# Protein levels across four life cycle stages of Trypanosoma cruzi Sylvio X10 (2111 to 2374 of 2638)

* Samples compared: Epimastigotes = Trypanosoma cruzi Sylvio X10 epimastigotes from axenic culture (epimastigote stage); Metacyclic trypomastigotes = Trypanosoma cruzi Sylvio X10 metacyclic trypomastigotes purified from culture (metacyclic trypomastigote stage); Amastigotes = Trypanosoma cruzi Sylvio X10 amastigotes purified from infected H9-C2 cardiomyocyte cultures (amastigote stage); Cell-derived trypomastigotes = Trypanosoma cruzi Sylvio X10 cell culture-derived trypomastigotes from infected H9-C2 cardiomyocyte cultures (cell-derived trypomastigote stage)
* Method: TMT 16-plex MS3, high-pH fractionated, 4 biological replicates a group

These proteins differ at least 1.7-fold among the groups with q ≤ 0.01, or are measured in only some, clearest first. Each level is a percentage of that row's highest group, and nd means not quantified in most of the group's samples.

gene	protein id	protein	Epimastigotes	Metacyclic trypomastigotes	Amastigotes	Cell-derived trypomastigotes
C4B63_54g78	A0A2V2V4Q4	Uncharacterized protein	100	38	49	44
C3747_104g131	A0A2V2VKA1	S-adenosylmethionine synthase	100	51	46	79
C3747_268g7	A0A2V2VFL0	Putative rieske iron-sulfur protein, mitochondrial	52	100	70	56
TCDM_06071	V5BCN8	3-ketoacyl-CoA reductase	78	55	44	100
C3747_35g154	A0A2V2X3M0	Nuclear migration protein nudC	76	51	100	98
C4B63_17g95	A0A2V2VMM9	Vacuolar protein sorting-associated protein 29	95	79	100	44
C4B63_52g40	A0A2V2V1T2	Putative immunodominant antigen	55	69	100	81
C3747_55g120	A0A2V2WU74	E2 ubiquitin-conjugating enzyme	100	43	70	79
TCDM_06112	V5BCS0	ABC transporter	87	72	100	33
TCDM_02125	V5BX46	MINDY deubiquitinase domain-containing protein	48	58	100	83
ECC02_004886	A0A7J6Y665	VPS37 C-terminal domain-containing protein	100	63	85	49
TCDM_01555	V5BYI4	UDP-N-acetylglucosamine diphosphorylase	56	60	46	100
TCDM_09818	V5AP55	Fe2OG dioxygenase domain-containing protein	100	46	35	59
ECC02_006348	A0A7J6Y1S0	CobW/HypB/UreG nucleotide-binding domain-containing protein	100	62	83	48
C4B63_19g76	A0A2V2VJI8	Uncharacterized protein	46	100	84	84
C3747_435g2	A0A2V2UZ34	Uncharacterized protein	39	100	52	76
C4B63_49g71	A0A2V2V4Z1	Flagellar attachment zone protein 1 conserved domain-containing protein	42	100	62	55
Tc00.1047053509033.80	Q4D9F7	Chromatin target of PRMT1 protein C-terminal domain-containing protein	50	33	100	75
MOQ_003329	K2NUZ6	Proteasome regulatory non-ATPase subunit 11	50	100	75	85
C4B63_14g241	A0A2V2VRK4	Trypanothione reductase	61	100	53	61
C4B63_2g176	A0A2V2W1M0	Putative elongation factor 1-alpha	100	45	57	61
Q26973	Q26973	Tubulin alpha chain	48	100	90	89
ECC02_001644	A0A7J6YEJ8	Enoyl reductase (ER) domain-containing protein	93	100	67	46
MOQ_001404	K2PBA2	Cullin 2, putative	100	54	55	69
TCDM_07401	V5BA09	RRM domain-containing protein	100	43	42	57
C3747_228g17	A0A2V2VQ53	Large ribosomal subunit protein eL34	62	36	40	100
C3747_18g185	A0A2V2XFM6	Uncharacterized protein	71	41	100	95
TCDM_03446	V5BT61	CCR4-NOT transcription complex subunit 10	59	50	100	76
C3747_22g57	A0A2V2X717	IQ and ubiquitin-like domain-containing protein	41	100	37	68
C4B63_13g170	A0A2V2VPB2	Putative pumilio/PUF RNA binding protein 1	66	40	100	41
C3747_22g330	A0A2V2WK86	Putative proteasome regulatory ATPase subunit 1	100	73	49	61
TCDM_06643	V5DCF9	Flagellar attachment zone protein 1 conserved domain-containing protein	58	100	38	89
C4B63_61g134	A0A2V2UYZ4	Cilia- and flagella-associated protein 206	44	100	43	73
TCDM_07590	V5BE86	Eukaryotic translation initiation factor 3 subunit I	100	62	50	79
TCDM_08690	V5BBP4	Adenylosuccinate synthetase	50	85	45	100
Tc00.1047053508409.210	Q4DWS5	Hsc70-interacting protein, putative	100	64	58	54
C4B63_75g99	A0A2V2UZY0	Putative retrotransposon hot spot (RHS) protein	85	43	100	72
GMPR	V5BAV1	GMP reductase	56	59	99	100
Tc00.1047053507049.100	Q4DPX2	Mitochondrial RNA binding protein	100	41	53	46
C4B63_10g515	A0A2V2VS38	Intraflagellar transport protein 27	51	100	90	69
C4B63_14g222	A0A2V2VR07	Uncharacterized protein	37	61	100	68
Tc00.1047053511515.40	Q4CPR7	Heat shock 70 kDa protein, mitochondrial, putative	100	54	33	39
C4B63_38g158	A0A2V2VBE6	Polymerase nucleotidyl transferase domain-containing protein	78	100	43	93
C4B63_13g310	A0A2V2VPF1	3-oxoacyl-[acyl-carrier-protein] reductase	36	100	72	60
C4B63_21g109	A0A2V2VJT2	Uncharacterized protein	41	100	49	83
C4B63_70g101	A0A2V2UXB2	Uncharacterized protein	100	90	45	74
C3747_60g123	A0A2V2WS03	adenylate kinase	59	100	39	47
C4B63_32g50	A0A2V2VCG8	Thioredoxin-like fold domain-containing protein	46	100	55	64
C4B63_207g3	A0A2V2UKC0	J domain-containing protein	72	52	87	100
Tc00.1047053511277.240	Q4E5H0	V-type proton ATPase subunit C	100	62	63	49
TCDM_14526	V5BAG7	Phosphoglycerate kinase	47	73	81	100
Tc00.1047053508637.150	Q4DLI2	Ribonuclease L inhibitor, putative	100	47	45	60
C4B63_230g26	A0A2V2UMD7	Threonylcarbamoyl-AMP synthase	66	100	79	45
C4B63_83g70	A0A2V2UXI6	Uncharacterized protein	43	100	42	62
C4B63_1g76	A0A2V2VYH8	MSP domain-containing protein	70	64	100	50
TCDM_08267	V5BCJ8	Importin N-terminal domain-containing protein	54	100	38	52
Tc00.1047053506957.110	Q4DKZ2	SNF-7-like protein, putative	45	42	100	50
C4B63_46g25	A0A2V2V3R3	Putative phospholipid-transporting ATPase 1-like protein	56	100	79	43
C4B63_16g293	A0A2V2VLN4	Putative inositol 1,4,5-trisphosphate receptor	57	49	66	100
TCDM_00469	V5DTG5	Protein SEY1 homolog	42	53	100	71
TCDM_11146	V5AKS5	Proteasome 26S non-ATPase subunit 9	100	52	66	63
Tc00.1047053506885.390	Q4E4G2	AMP deaminase	44	100	34	83
C4B63_6g100	A0A2V2VW67	Putative calmodulin	49	100	40	70
C4B63_2g305	A0A2V2W3H7	Uncharacterized protein	43	85	87	100
C4B63_138g29	A0A2V2UNX5	Ubiquitin-ribosomal protein eL40 fusion protein	62	54	66	100
Tc00.1047053506413.80	Q4CXV1	Peptidyl-prolyl cis-trans isomerase	79	100	96	57
C4B63_113g34	A0A2V2UV20	Putative ABC transporter	100	55	42	57
TCDM_00017	V5BCM4	SET domain-containing protein	48	42	100	71
C4B63_133g50	A0A2V2UPR8	Flagellar Member 3	36	100	46	77
TCDM_02834	V5B5D7	hydroxyacylglutathione hydrolase	100	40	68	93
C4B63_18g153	A0A2V2VMU0	T-complex protein 11	60	100	44	74
Tc00.1047053510187.240	Q4E4C7	SAM-dependent MTase RsmB/NOP-type domain-containing protein	100	54	41	38
TCDM_10698	V5ALW0	mannose-1-phosphate guanylyltransferase	83	50	100	92
C3747_435g4	A0A2V2UWQ7	Putative ATP-dependent Clp protease subunit, heat shock protein 104 (HSP104)	91	67	100	47
TCDM_06144	V5BH59	Uncharacterized protein	53	46	100	44
C3747_121g64	A0A2V2WH64	Calpain-like cysteine peptidase	52	100	41	62
TCDM_02938	V5B558	Branchpoint-bridging protein	62	55	100	50
TCDM_00560	V5DTM6	Methionine aminopeptidase	100	75	55	62
C4B63_4g322	A0A2V2W243	Putative tubulin cofactor C domain-containing protein RP2	49	52	100	61
Tc00.1047053510717.30	Q4CTE8	oxoglutarate dehydrogenase (succinyl-transferring)	53	100	71	48
TCDM_05985	V5BHP4	Nucleoporin	55	92	100	59
C3747_9g357	A0A2V2XGH0	RNA helicase	55	55	76	100
C4B63_28g81	A0A2V2VCB5	Uncharacterized protein	54	61	100	66
C4B63_19g11	A0A2V2ULY7	Uncharacterized protein	49	100	73	81
C4B63_11g16	A0A2V2VT80	Transmembrane protein	69	80	100	45
C4B63_20g114	A0A2V2VNS1	Putative retrotransposon hot spot (RHS) protein	72	76	100	42
MOQ_002315	K2NDD4	Dynein heavy chain, putative	52	100	43	75
TCDM_05706	V5BI13	BRCT domain-containing protein	97	69	100	45
TCDM_14276	V5BQ15	DoxX	100	53	46	70
C4B63_112g19	A0A2V2UWV1	Putative proteasome beta 3 subunit	54	100	89	90
TCDM_04619	V5BKK3	BAR domain-containing protein	46	75	100	45
C4B63_3g1101	A0A2V2W2S1	Putative mitochondrial processing peptidase, beta subunit	56	100	79	55
TCDM_05801	V5BHZ3	SNAP protein	51	65	100	78
C4B63_605g4	A0A2V2UFN8	Putative retrotransposon hot spot (RHS) protein	100	46	47	37
C4B63_63g12	A0A2V2V0S9	Protein disulfide-isomerase	53	52	78	100
C3747_44g125	A0A2V2WYM9	Uncharacterized protein	43	100	47	74
C4B63_189g12	A0A2V2UKY0	Nucleoporin	80	100	79	50
C4B63_19g83	A0A2V2VJJ8	Regulatory-associated protein of TOR1	84	52	100	37
TCDM_04340	V5BGV3	Uncharacterized protein	100	51	60	69
Tc00.1047053503697.70	Q4DKF8	Uncharacterized protein	100	68	77	44
A0A2R4KLT3	A0A2R4KLT3	Prolyl endopeptidase	51	55	100	68
TCDM_00258	V5BC27	Ubiquitin carboxyl-terminal hydrolase	56	83	100	85
C3747_13g392	A0A2V2XCI4	Putative katanin	52	63	100	73
C4B63_8g472	A0A2V2VTN5	DNA helicase	78	48	95	100
C4B63_20g311	A0A2V2VHZ7	Uncharacterized protein	100	71	40	74
C4B63_164g14	A0A2V2URC9	Putative trans-sialidase, Group II	86	100	35	61
ECC02_003199	A0A7J6YAZ3	Uncharacterized protein	36	100	46	54
C4B63_76g22	A0A2V2UYF6	Putative cytoskeleton associated protein	50	99	100	70
C4B63_96g92	A0A2V2UYC7	Putative retrotransposon hot spot protein (RHS,)	100	77	39	52
TCDM_08477	V5D878	LMBR1-like membrane protein	45	40	100	42
C4B63_63g41	A0A2V2UYF1	Putative replication factor C, subunit 3	100	52	95	74
TCDM_02746	V5BUY7	Flagellum attachment zone protein 8	55	100	99	64
C4B63_189g13	A0A2V2UQ71	Putative surface antigen 2 (CA-2)	90	100	75	50
Tc00.1047053506797.110	Q4DA04	Uncharacterized protein	40	71	68	100
Tc00.1047053511635.60	Q4CTD3	Ankyrin repeat protein	42	100	39	72
C4B63_14g26	A0A2V2VMY0	Small G-protein	51	37	100	53
C3747_7g412	A0A2V2XJ89	XPC-binding domain-containing protein	45	100	37	92
TCDM_02643	V5BQQ6	AMP-activated protein kinase glycogen-binding domain-containing protein	54	99	100	79
TCDM_00752	V5C0H7	SUI1 domain-containing protein	100	48	50	54
C4B63_25g105	A0A2V2VF05	Putative ATP-dependent helicase	84	60	48	100
C3747_47g112	A0A2V2X2J5	Putative RNA-binding protein	100	51	83	59
TCDM_04969	V5BF34	CNH domain-containing protein	52	63	100	66
C3747_344g27	A0A2V2V4E5	Putative 60S ribosomal protein	52	100	36	43
TCDM_04115	V5DIG8	Serine/threonine-protein phosphatase	90	52	72	100
C3747_252g6	A0A2V2VNI9	TerD domain-containing protein	41	100	71	76
TCDM_05177	V5BJH3	Zinc-finger protein ZPR1	100	59	46	58
C4B63_134g37	A0A2V2UPW3	Putative orotidine-5-phosphate decarboxylase/orotate phosphoribosyltransferase	100	46	79	83
Tc00.1047053508667.49	Q4CU12	Small nuclear ribonucleoprotein Sm D2	52	58	100	55
C4B63_30g242	A0A2V2VBI1	peptidyl-tRNA hydrolase	96	100	51	93
C3747_47g117	A0A2V2WWK4	UBX domain-containing protein	100	69	58	51
C4B63_11g305c	A0A2V2VQU0	Uncharacterized protein	95	99	100	48
C4B63_117g54	A0A2V2UUP5	Dynein axonemal assembly factor 10	99	51	56	100
tcact1	Q8WTN6	aspartate carbamoyltransferase	72	100	96	55
C3747_234g48	A0A2V2WVR0	Nucleoside diphosphate kinase	64	74	48	100
ECC02_005304	A0A7J6Y4H2	Transcription factor 25	56	45	64	100
C4B63_339g7	A0A2V2UYJ1	N(6)-L-threonylcarbamoyladenine synthase	52	87	100	66
C4B63_2g43	A0A2V2W116	Short-chain dehydrogenase	42	100	40	56
Tc00.1047053507771.50	Q4DCL8	Glycerolphosphate mutase, putative	100	57	86	41
C4B63_57g101	A0A2V2V025	ENTH domain-containing protein	61	47	100	47
TCDM_02932	V5DLP7	NADH dehydrogenase	100	88	48	86
TCDM_07411	V5AUL7	Protein kinase domain-containing protein	89	100	70	50
C4B63_28g171	A0A2V2VF79	Putative RNA-binding protein 38	100	47	36	49
Tc00.1047053510187.250	Q4E4C6	Dynein light chain	39	100	62	69
C4B63_196g27	A0A2V2UKQ4	Putative peroxisomal membrane protein 4	43	100	58	78
MOQ_002747	K2NWV2	Transmembrane protein	58	100	62	41
C4B63_31g447c	A0A2V2VAP9	Putative ADG1-like protein	59	100	71	48
C4B63_7g59	A0A2V2VUZ9	PPM-type phosphatase domain-containing protein	52	100	78	66
TCDM_07007	V5DBH6	Uncharacterized protein	100	81	46	59
C3747_40g154	A0A2V2X0I7	Proteasome subunit beta	49	100	75	85
C3747_35g55	A0A2V2X739	Glutathione synthetase	75	63	52	100
Tc00.1047053506895.10	Q4D271	Band 7 domain-containing protein	100	73	46	70
ECC02_001271	A0A7J6YHE2	Fumarylacetoacetase-like C-terminal domain-containing protein	100	62	72	44
TCDM_00555	V5BSD1	IQ calmodulin-binding protein	41	98	48	100
C4B63_60g174	A0A2V2UYB5	adenylate kinase	40	100	48	71
C4B63_46g53	A0A2V2V9K1	Uncharacterized protein	56	65	100	80
C4B63_30g133	A0A2V2VBC1	Saccharopine dehydrogenase NADP binding domain-containing protein	65	100	53	47
TCDM_09596	V5B9J9	Calpain catalytic domain-containing protein	62	100	37	65
C3747_73g19	A0A2V2VUV3	Putative RNA editing complex protein MP18	100	61	50	43
MOQ_008400	K2MZR0	G domain-containing protein	100	55	40	75
C4B63_63g16	A0A2V2V0R0	CCT-theta	100	54	58	76
C4B63_150g36	A0A2V2UR70	Putative membrane-bound acid phosphatase 2	37	66	100	54
C3747_4g721	A0A2V2XQL6	protein disulfide-isomerase	83	49	96	100
C4B63_4g128	A0A2V2W1Y5	Flagellum attachment zone protein 9	50	55	100	74
C4B63_31g100	A0A2V2VAF0	WW domain-containing protein	57	62	100	70
C4B63_8g54	A0A2V2VWE7	Uncharacterized protein	48	100	44	65
MOQ_008090	K2NGT6	Epsilon tubulin, putative	52	100	85	70
C4B63_14g103	A0A2V2VTW7	AP complex subunit beta	74	53	100	50
C3747_45g247	A0A2V2WWZ3	J domain-containing protein	100	65	43	66
C4B63_4g459	A0A2V2W451	DUF6787 domain-containing protein	100	99	79	52
C4B63_41g81	A0A2V2V674	DUF866 domain-containing protein	100	56	42	43
MOQ_003803	K2NBU4	Prohibitin	79	86	100	51
TCDM_00422	V5BWT4	Syntaxin 5	93	53	100	96
TCDM_14035	V5BKZ1	Thioredoxin domain-containing protein	45	100	39	97
C3747_89g134	A0A2V2WIW4	Putative mitochondrial oligo U binding protein TBRGG1	100	73	51	58
MOQ_000479	K2NIR9	inositol-polyphosphate 5-phosphatase	48	92	100	56
Tc00.1047053507681.60	Q4DW45	PHD finger-like domain-containing protein 5A	76	39	100	49
C4B63_4g533	A0A2V2VY64	RING-type domain-containing protein	100	66	62	50
C4B63_54g80	A0A2V2V118	Uncharacterized protein	100	37	70	51
C4B63_20g19	A0A2V2VHG3	Uncharacterized protein	57	97	100	58
C4B63_6g573	A0A2V2VVW0	Leucine zipper transcription factor-like protein 1	100	50	72	49
C4B63_27g197	A0A2V2VGG4	Uncharacterized protein	48	50	100	65
TCDM_03640	V5BSS4	CBS domain-containing protein	66	86	100	46
C4B63_55g66	A0A2V2V0U3	Amidase domain-containing protein	48	87	100	50
C4B63_22g71	A0A2V2VG79	Hikeshi-like C-terminal domain-containing protein	100	51	66	94
TCDM_11033	V5BAG1	Retrotransposon hot spot (RHS) protein	64	85	100	46
C4B63_42g223	A0A2V2V7U9	TBC1 domain family member 23	51	68	100	75
Tc00.1047053509573.40	Q4CUF1	RanBP2-type domain-containing protein	100	45	84	72
C4B63_354g9	A0A2V2UGX0	Putative ribosomal P protein AGP2beta-1	100	66	71	53
Tc00.1047053508303.4	Q4DE00	E2 ubiquitin-conjugating enzyme	89	100	43	81
Tc00.1047053511727.50	Q4DY53	Uncharacterized protein	49	45	53	100
TCDM_00259	V5DTT7	Enoyl-CoA hydratase	55	100	95	58
C4B63_28g101	A0A2V2VFS6	Signal recognition particle 54 kDa protein	87	52	55	100
C3747_175g45	A0A2V2W5E2	Putative rac serine-threonine kinase	70	52	100	48
C4B63_7g234	A0A2V2VWM4	Signal recognition particle subunit SRP68	100	79	56	94
TCDM_10532	V5B755	Symplekin C-terminal domain-containing protein	53	59	100	64
C4B63_41g229	A0A2V2V5M8	Flagellum attachment zone protein 2	47	100	79	90
Tc00.1047053511285.40	Q4DHA2	Uncharacterized protein	47	100	39	59
C4B63_95g34	A0A2V2UTC5	Putative mitochondrial processing peptidase alpha subunit	54	100	91	60
Tc00.1047053506925.190	Q4E4M8	Prefoldin subunit 4	100	44	63	75
MOQ_006563	K2N4Q5	leucine--tRNA ligase	100	51	48	60
TCDM_00143	V5BCW1	Uncharacterized protein	52	81	100	62
TCDM_05158	V5DFQ5	Uncharacterized protein	100	77	52	48
C4B63_13g1060c	A0A2V2VV31	Uncharacterized protein	50	100	50	70
C3747_108g92	A0A2V2WEA0	Uncharacterized protein	82	45	93	100
C3747_299g11	A0A2V2VAR5	Putative guanine-nucleotide-exchange-factor	100	52	54	51
C4B63_9g391	A0A2V2VSS2	Flagellar attachment zone protein 1 conserved domain-containing protein	44	100	47	77
C4B63_21g255	A0A2V2VJ67	Nucleolar protein 56	75	47	100	57
TCDM_05439	V5BEC0	Ubiquinone biosynthesis protein	100	71	42	51
ECC02_002542	A0A7J6YD06	Retrotransposon hot spot (RHS) protein	71	55	39	100
C4B63_19g201	A0A2V2VIZ1	Amino acid tansporter	49	63	97	100
C4B63_32g47	A0A2V2VAH4	RRM domain-containing protein	100	43	89	52
C4B63_28g91	A0A2V2VFR5	Kinesin-like protein	81	100	57	54
C4B63_10g126	A0A2V2VSG6	Uncharacterized protein	44	63	100	73
Tc00.1047053506661.140	Q4DHX0	Potassium channel domain-containing protein	100	98	75	48
Tcc1l8.3	Q8T2Y8	Putative proteasome regulatory ATPase subunit 3	55	85	100	93
TCDM_03043	V5BKG5	Nucleoporin (NUP54/57)	83	99	100	52
TCDM_04357	V5BGW0	Translation initiation factor	100	64	53	83
Tc00.1047053507843.10	Q4CLZ8	Retrotransposon hot spot (RHS) protein, putative	76	59	100	47
TCDM_04673	V5BKN5	Uncharacterized protein	41	100	67	82
TCDM_04526	V5BQK5	arginine--tRNA ligase	55	56	58	100
Tc00.1047053506559.380	Q4E591	Centrin, putative	92	56	100	54
TCDM_02907	V5DLM7	Uncharacterized protein	60	44	100	82
C4B63_4g200	A0A2V2VZA4	Uncharacterized protein	72	50	69	100
C3747_14g253	A0A2V2XCR0	Putative glycerol-3-phosphate acyltransferase	99	100	44	71
Tc00.1047053503703.40	Q4D867	Uncharacterized protein	62	100	69	50
C4B63_6g532	A0A2V2VVZ1	Saccharopine dehydrogenase NADP binding domain-containing protein	100	73	56	47
C4B63_233g5	A0A2V2UNH1	Pru domain-containing protein	100	50	47	52
TCDM_13796	V5D465	Transcription initiation protein	77	51	100	81
ECC02_001915	A0A7J6YEF6	Intraflagellar transport protein 57/55	74	100	68	52
TCDM_05787	V5AXX8	Uncharacterized protein	49	76	100	65
TCDM_05969	V5DDV1	Beta-adaptin	56	74	100	66
C3747_70g574c	A0A2V2WPH5	Uncharacterized protein	63	100	48	58
TCDM_00461	V5BBR4	Intraflagellar transport protein 140	45	100	69	57
Tc00.1047053506289.40	Q4DVZ8	Uncharacterized protein	82	100	45	58
C4B63_206g123c	A0A2V2V3K1	Uncharacterized protein	39	100	72	97
TCDM_02683	V5B5Q0	T-complex protein 1 subunit alpha	100	57	60	75
C4B63_306g12	A0A2V2UJ99	Glucose-6-phosphate 1-dehydrogenase	54	100	69	53
C4B63_72g80	A0A2V2UWU5	Putative cAMP-specific phosphodiesterase	100	99	64	45
C3747_234g20	A0A2V2VS18	Putative Cytochrome oxidase c subunit VIb	100	70	58	52
TCDM_07237	V5DB29	PFU domain-containing protein	100	66	50	51
C4B63_76g136	A0A2V2UYK9	Pre-mRNA-splicing factor 18	46	55	100	100
C4B63_6g206	A0A2V2VWH7	Uncharacterized protein	43	100	56	58
Tc00.1047053509683.20	Q4DLU3	Trichohyalin-plectin-homology domain-containing protein	45	100	47	71
C4B63_63g15	A0A2V2UXX4	Ribosomal protein L1p/L10e family	100	57	43	93
Tc00.1047053507583.20	Q4CX97	Nucleolar protein, putative	100	50	42	56
C4B63_2g302	A0A2V2W7U6	Proteasome subunit alpha type	57	100	96	91
ECC02_011623	A0A7J6XN77	Peptidase M20 dimerisation domain-containing protein	100	58	57	42
MOQ_004191	K2MXY3	Proteasome regulatory non-ATPase subunit 3, putative	55	88	76	100
C3747_139g58	A0A2V2W8M4	Putative malonyl-CoA decarboxylase, mitochondrial	100	52	78	45
C4B63_17g25	A0A2V2VKF0	Profilin	100	93	65	57
Tc00.1047053508277.140	Q4E0Y2	phosphomevalonate kinase	100	67	51	81
C4B63_33g143	A0A2V2VA56	Putative SPFH domain / Band 7 family protein	82	100	63	50
C4B63_19g23	A0A2V2VPH0	Putative intraflagellar transport protein 88	51	96	100	93
C3747_83g58	A0A2V2WMY0	Dynamin N-terminal domain-containing protein	48	100	67	43
C4B63_34g309	A0A2V2VBM9	Putative proteasome regulatory non-ATPase subunit 6	56	71	79	100
C4B63_112g36	A0A2V2VB23	Glycerol-3-phosphate dehydrogenase	45	100	70	87
C4B63_113g39	Q9GZC7	Putative MRB1-associated protein	100	52	73	64
TCDM_01537	V5BPQ1	Kinesin motor domain-containing protein	100	51	68	57
C4B63_2g823	A0A2V2W241	short-chain 2-methylacyl-CoA dehydrogenase	50	92	100	75
Tc00.1047053504717.10	Q4CR56	Divalent cation tolerance protein, putative	52	44	100	69
C3747_116g74	A0A2V2WI25	Putative 5'-3' exoribonuclease A	71	51	100	56
C3747_191g46	A0A2V2W350	Putative transmembrane protein	100	60	42	72
C4B63_112g17	A0A2V2URM7	FIST domain-containing protein	75	100	52	97
C4B63_19g185	A0A2V2VIQ4	Isocitrate dehydrogenase	55	100	76	77